## Lysine ubiquitination sites in human A549-ACE2 cells 6 and 24 hours after mock or SARS-CoV-2 infection

A549 lung adenocarcinoma cells expressing the SARS-CoV-2 receptor ACE2 were mock-treated or infected with SARS-CoV-2 at a multiplicity of infection of 3, then collected after 6 or 24 hours. Tryptic peptides carrying the di-glycine remnant left on lysines after ubiquitin modification were enriched with an antibody and quantified label-free. The same remnant can also arise from the ubiquitin-like proteins NEDD8 and ISG15. Viral proteins were searched together with human ones.

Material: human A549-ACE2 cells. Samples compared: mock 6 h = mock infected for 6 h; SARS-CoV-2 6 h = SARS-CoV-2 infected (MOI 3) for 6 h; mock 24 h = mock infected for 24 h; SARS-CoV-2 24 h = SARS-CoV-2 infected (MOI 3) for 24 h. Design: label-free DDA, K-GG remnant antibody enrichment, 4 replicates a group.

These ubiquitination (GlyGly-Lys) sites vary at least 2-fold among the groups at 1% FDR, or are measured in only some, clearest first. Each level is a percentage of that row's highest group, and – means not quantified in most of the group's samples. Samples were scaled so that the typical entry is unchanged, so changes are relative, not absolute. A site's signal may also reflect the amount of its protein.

| Gene | Residue | Protein id | Organism | mock 6 h | SARS-CoV-2 6 h | mock 24 h | SARS-CoV-2 24 h |
| --- | --- | --- | --- | --- | --- | --- | --- |
| S | K417 | P0DTC2 | Severe acute respiratory syndrome coronavirus 2 | – | 5 | – | 100 |
| SLC7A1 | K484 | P30825 | Homo sapiens | 13 | 26 | 15 | 100 |
| RPS2 | K58 | P15880 | Homo sapiens | 4 | 100 | 17 | 19 |
| S | K825 | P0DTC2 | Severe acute respiratory syndrome coronavirus 2 | – | 6 | – | 100 |
| TMEM165 | K208 | Q9HC07 | Homo sapiens | 7 | 11 | 7 | 100 |
| S | K1269 | P0DTC2 | Severe acute respiratory syndrome coronavirus 2 | – | 7 | – | 100 |
| AKR1C2 | K161 | P52895 | Homo sapiens | 35 | 13 | 11 | 100 |
| TFRC | K53 | P02786 | Homo sapiens | 10 | 12 | 16 | 100 |
| KRT7/VIM | K393 | P05787 | Homo sapiens | 11 | 23 | 17 | 100 |
| SUMO3/SUMO2 | K41 | P55854 | Homo sapiens | 26 | 21 | 13 | 100 |
| EIF3I | K282 | Q13347 | Homo sapiens | 100 | 12 | 24 | 18 |
| S | K1028 | P0DTC2 | Severe acute respiratory syndrome coronavirus 2 | – | 14 | – | 100 |
| GOSR1 | K188 | O95249 | Homo sapiens | – | 31 | 13 | 100 |
| SLC15A4 | K311 | Q8N697 | Homo sapiens | 21 | 38 | 13 | 100 |
| M | K162 | P0DTC5 | Severe acute respiratory syndrome coronavirus 2 | – | 11 | – | 100 |
| N | K347 | P0DTC9 | Severe acute respiratory syndrome coronavirus 2 | – | 13 | – | 100 |
| BCAP31 | K159 | P51572 | Homo sapiens | 15 | 43 | 24 | 100 |
| CCT8 | K540 | P50990 | Homo sapiens | – | 24 | 13 | 100 |
| SEC23IP | K910 | Q9Y6Y8 | Homo sapiens | – | – | 14 | 100 |
| CAV1 | K39 | Q03135 | Homo sapiens | 15 | 22 | 15 | 100 |
| EIF3I | K264 | Q13347 | Homo sapiens | 100 | 17 | 25 | 12 |
| RPS3 | K214 | P23396 | Homo sapiens | 9 | 100 | 20 | 20 |
| EIF3I | K2 | Q13347 | Homo sapiens | 100 | 19 | 29 | 16 |
| TMEM115 | K289 | Q12893 | Homo sapiens | 23 | – | 16 | 100 |
| HM13 | K361 | Q8TCT9 | Homo sapiens | 19 | 33 | 45 | 100 |
| PHGDH | K384 | O43175 | Homo sapiens | 20 | 32 | 100 | 76 |
| PSMD4 | K40 | P55036 | Homo sapiens | 100 | 12 | 32 | 15 |
| TMEM165 | K198 | Q9HC07 | Homo sapiens | – | – | 12 | 100 |
| RSL1D1 | K331 | O76021 | Homo sapiens | 21 | 31 | 31 | 100 |
| SLC7A1 | K629 | P30825 | Homo sapiens | 16 | 25 | 28 | 100 |
| ATP9A | K48 | O75110 | Homo sapiens | 39 | – | 16 | 100 |
| GJA1 | K258 | P17302 | Homo sapiens | 21 | 29 | 32 | 100 |
| SLC7A5 | K25 | Q01650 | Homo sapiens | 15 | – | 100 | 13 |
| BET1 | K58 | O15155 | Homo sapiens | 29 | 21 | 30 | 100 |
| TNKS | K771 | O95271 | Homo sapiens | 100 | 33 | 26 | 17 |
| REEP5 | K157 | Q00765 | Homo sapiens | 22 | 33 | 35 | 100 |
| FZD7 | K569 | O75084 | Homo sapiens | 61 | – | 15 | 100 |
| RER1 | K14 | O15258 | Homo sapiens | – | 25 | 20 | 100 |
| IKBKG | K285 | Q9Y6K9 | Homo sapiens | 13 | 15 | 29 | 100 |
| CD46 | K375 | P15529 | Homo sapiens | 32 | 23 | 19 | 100 |
| MIB1 | K28 | Q86YT6 | Homo sapiens | 100 | 26 | 32 | 20 |
| PTBP3/PTBP1 | K264 | O95758 | Homo sapiens | 30 | 24 | 25 | 100 |
| GABARAPL2 | K24 | P60520 | Homo sapiens | 18 | 18 | – | 100 |
| RPL19 | K153 | P84098 | Homo sapiens | 15 | 52 | 34 | 100 |
| STIP1 | K530 | P31948 | Homo sapiens | 28 | – | 38 | 100 |
| BCAP31 | K158 | P51572 | Homo sapiens | – | – | 16 | 100 |
| RPS2 | K275 | P15880 | Homo sapiens | 93 | 100 | 49 | 19 |
| SLC7A5 | K19 | Q01650 | Homo sapiens | 22 | 40 | 30 | 100 |
| MRPL20 | K26 | Q9BYC9 | Homo sapiens | 100 | 26 | 33 | 17 |
| RPL10 | K101 | P27635 | Homo sapiens | 100 | 40 | 21 | 31 |
| SLC16A1 | K462 | P53985 | Homo sapiens | 21 | 40 | 29 | 100 |
| TM9SF2 | K328 | Q99805 | Homo sapiens | 20 | 27 | – | 100 |
| DNAAF5 | K43 | Q86Y56 | Homo sapiens | – | 22 | 27 | 100 |
| SCAMP3 | K313 | O14828 | Homo sapiens | 20 | 48 | 20 | 100 |
| ABHD3 | K288 | Q8WU67 | Homo sapiens | 100 | 45 | 40 | 23 |
| S | K1266 | P0DTC2 | Severe acute respiratory syndrome coronavirus 2 | – | 21 | – | 100 |
| ACE2 | K702 | Q9BYF1 | Homo sapiens | 22 | – | – | 100 |
| HSP90AA1/HSP90AB1/HSP90AB3P | K407 | P07900 | Homo sapiens | 17 | 72 | 89 | 100 |
| VAMP2/VAMP3 | K52 | P63027 | Homo sapiens | 20 | 34 | 34 | 100 |
| UBE2D3 | K8 | P61077 | Homo sapiens | 21 | 50 | 74 | 100 |
| HSP90AA1/HSP90AB1/HSP90AA2P/… | K283 | P07900 | Homo sapiens | 21 | 61 | 58 | 100 |
| PIP5K1A | K103 | Q99755 | Homo sapiens | 100 | 59 | 23 | 25 |
| BCAP31 | K204 | P51572 | Homo sapiens | 23 | 55 | 33 | 100 |
| SLC16A1 | K473 | P53985 | Homo sapiens | 21 | 30 | 47 | 100 |
| PSMD7 | K199 | P51665 | Homo sapiens | 100 | 19 | 39 | 22 |
| AKR1C3/AKR1C2/AKR1C1 | K270 | P42330 | Homo sapiens | 47 | 31 | 21 | 100 |
| MSN | K139 | P26038 | Homo sapiens | 28 | 30 | 29 | 100 |
| CSNK1D/CSNK1E | K122 | P48730 | Homo sapiens | 100 | – | 20 | – |
| LEO1 | K415 | Q8WVC0 | Homo sapiens | 43 | 26 | 24 | 100 |
| RPL18 | K30 | Q07020 | Homo sapiens | 100 | 23 | 71 | 31 |
| HSP90AA1/HSP90AB1/HSP90AA2P | K112 | P07900 | Homo sapiens | 19 | 89 | 100 | 88 |
| PCM1 | K738 | Q15154 | Homo sapiens | 100 | 41 | 45 | 28 |
| RACK1 | K106 | P63244 | Homo sapiens | 91 | 100 | 32 | 25 |
| ZWINT | K196 | O95229 | Homo sapiens | 100 | 26 | 89 | 36 |
| RIOK3 | K300 | O14730 | Homo sapiens | 100 | 38 | 33 | 28 |
| SCAMP1 | K89 | O15126 | Homo sapiens | 28 | 33 | 22 | 100 |
| TBCA | K52 | O75347 | Homo sapiens | 20 | 44 | 74 | 100 |
| RPL35 | K43 | P42766 | Homo sapiens | 100 | 32 | 56 | 23 |
| RPL8 | K145 | P62917 | Homo sapiens | 100 | 29 | 36 | 23 |
| ACE2 | K625 | Q9BYF1 | Homo sapiens | 27 | – | – | 100 |
| RPLP0 | K50 | P05388 | Homo sapiens | 100 | 67 | 26 | 32 |
| ZWINT | K116 | O95229 | Homo sapiens | 100 | 25 | 42 | 29 |
| VTI1B | K190 | Q9UEU0 | Homo sapiens | 34 | 29 | 32 | 100 |
| VAMP2/VAMP3 | K59 | P63027 | Homo sapiens | 27 | 37 | 35 | 100 |
| UBE2O | K132 | Q9C0C9 | Homo sapiens | 100 | 25 | 27 | 24 |
| CDK1 | K274 | P06493 | Homo sapiens | 28 | 44 | 38 | 100 |
| RSL1D1 | K318 | O76021 | Homo sapiens | 30 | 29 | 35 | 100 |
| USP24 | K1764 | Q9UPU5 | Homo sapiens | 40 | 38 | 26 | 100 |
| TXNL1 | K104 | O43396 | Homo sapiens | 32 | 40 | 32 | 100 |
| SUMO2 | K11 | P61956 | Homo sapiens | 29 | 45 | 25 | 100 |
| CDK5RAP3 | K166 | Q96JB5 | Homo sapiens | 100 | 24 | 34 | 27 |
| SYS1 | K153 | Q8N2H4 | Homo sapiens | – | 26 | – | 100 |
| HNRNPM | K388 | P52272 | Homo sapiens | 30 | 27 | 63 | 100 |
| GPRASP3 | K497 | Q6PI77 | Homo sapiens | 100 | 45 | 52 | 25 |
| GOLGA7 | K95 | Q7Z5G4 | Homo sapiens | 35 | 36 | 30 | 100 |
| RPS23 | K108 | P62266 | Homo sapiens | 100 | 65 | 25 | 35 |
| YAP1 | K321 | P46937 | Homo sapiens | 50 | 28 | 100 | 45 |
| OPTN | K448 | Q96CV9 | Homo sapiens | 28 | 50 | 44 | 100 |
| ATP2B1 | K337 | P20020 | Homo sapiens | 28 | 47 | 27 | 100 |
| SEC23IP | K491 | Q9Y6Y8 | Homo sapiens | – | – | 26 | 100 |
| RPL8 | K46 | P62917 | Homo sapiens | 100 | 42 | 71 | 28 |
| TECR | K2 | Q9NZ01 | Homo sapiens | 27 | 33 | 26 | 100 |
| M | K205 | P0DTC5 | Severe acute respiratory syndrome coronavirus 2 | – | 26 | – | 100 |
| RPS20 | K67 | P60866 | Homo sapiens | 36 | 100 | 27 | 46 |
| S100A10 | K57 | P60903 | Homo sapiens | 27 | 62 | 100 | 69 |
| MORF4L1 | K111 | Q9UBU8 | Homo sapiens | 100 | 59 | 54 | 29 |
| VPS26A | K57 | O75436 | Homo sapiens | 100 | – | 39 | 28 |
| KRT8 | K347 | P05787 | Homo sapiens | 30 | 53 | 48 | 100 |
| GOSR1 | K150 | O95249 | Homo sapiens | – | 29 | – | 100 |
| SUMO3 | K11 | P55854 | Homo sapiens | 41 | 56 | 29 | 100 |
| HSP90AA1/HSP90AB1/HSP90AA2P/… | K292 | P07900 | Homo sapiens | – | 31 | 60 | 100 |
| TYMS | K169 | P04818 | Homo sapiens | 38 | 44 | 34 | 100 |
| ATP6V0D1 | K300 | P61421 | Homo sapiens | 100 | 59 | 35 | 35 |
| PSMD4 | K365 | P55036 | Homo sapiens | 31 | 31 | 86 | 100 |
| LMAN1 | K346 | P49257 | Homo sapiens | 61 | 32 | 30 | 100 |
| AP2M1 | K224 | Q96CW1 | Homo sapiens | 37 | 46 | 39 | 100 |
| BIRC6 | K1643 | Q9NR09 | Homo sapiens | 42 | 39 | 31 | 100 |
| STX12 | K53 | Q86Y82 | Homo sapiens | – | 59 | 33 | 100 |
| SSU72 | K28 | Q9NP77 | Homo sapiens | 100 | 35 | 62 | 32 |
| PRPS2/PRPS1 | K212 | P11908 | Homo sapiens | – | 32 | 39 | 100 |
| MTA2 | K152 | O94776 | Homo sapiens | 100 | 60 | 59 | 33 |
| ASNS | K244 | P08243 | Homo sapiens | 44 | 34 | 40 | 100 |
| LARP1 | K805 | Q6PKG0 | Homo sapiens | 100 | 37 | 99 | 36 |
| PCBP1 | K314 | Q15365 | Homo sapiens | 33 | 37 | 52 | 100 |
| PTBP1 | K454 | P26599 | Homo sapiens | – | – | 33 | 100 |
| RSL1D1 | K109 | O76021 | Homo sapiens | 32 | 34 | 42 | 100 |
| TUBA1B/TUBA1A/TUBA1C | K336 | P68363 | Homo sapiens | – | 36 | 100 | 54 |
| ARL6IP5 | K158 | O75915 | Homo sapiens | 36 | 45 | 42 | 100 |
| GJA1 | K243 | P17302 | Homo sapiens | 46 | 36 | 37 | 100 |
| RNF213 | K1079 | Q63HN8 | Homo sapiens | – | 35 | 35 | 100 |
| LAGE3 | K95 | Q14657 | Homo sapiens | 100 | 61 | 56 | 37 |
| KRT18 | K160 | P05784 | Homo sapiens | 35 | 80 | 37 | 100 |
| PRDX6 | K209 | P30041 | Homo sapiens | 61 | 39 | 100 | 94 |
| SLC39A3 | K36 | Q9BRY0 | Homo sapiens | 39 | 36 | 40 | 100 |
| HNRNPA0 | K133 | Q13151 | Homo sapiens | – | – | 42 | 100 |
| MMGT1 | K77 | Q8N4V1 | Homo sapiens | – | 45 | 39 | 100 |
| HSPB1 | K198 | P04792 | Homo sapiens | – | 41 | 43 | 100 |
| N | K361 | P0DTC9 | Severe acute respiratory syndrome coronavirus 2 | – | 39 | – | 100 |
| HDAC1 | K412 | Q13547 | Homo sapiens | 41 | 43 | 100 | 71 |
| NUP93 | K370 | Q8N1F7 | Homo sapiens | 47 | 43 | 48 | 100 |
| TMX1 | K233 | Q9H3N1 | Homo sapiens | 42 | 47 | 46 | 100 |
| DHRS7 | K101 | Q9Y394 | Homo sapiens | – | 53 | 46 | 100 |

Modified lysines on the viral spike, membrane and nucleoprotein were not detected in mock cells and are highest at 24 hours after infection, so they track the build-up of viral protein. Several human membrane and ER proteins, including SLC7A1, TFRC, TMEM165, BCAP31 and caveolin-1, also peak in infected cells at 24 hours. Site intensities mix changes in modification with changes in the amount of the underlying protein.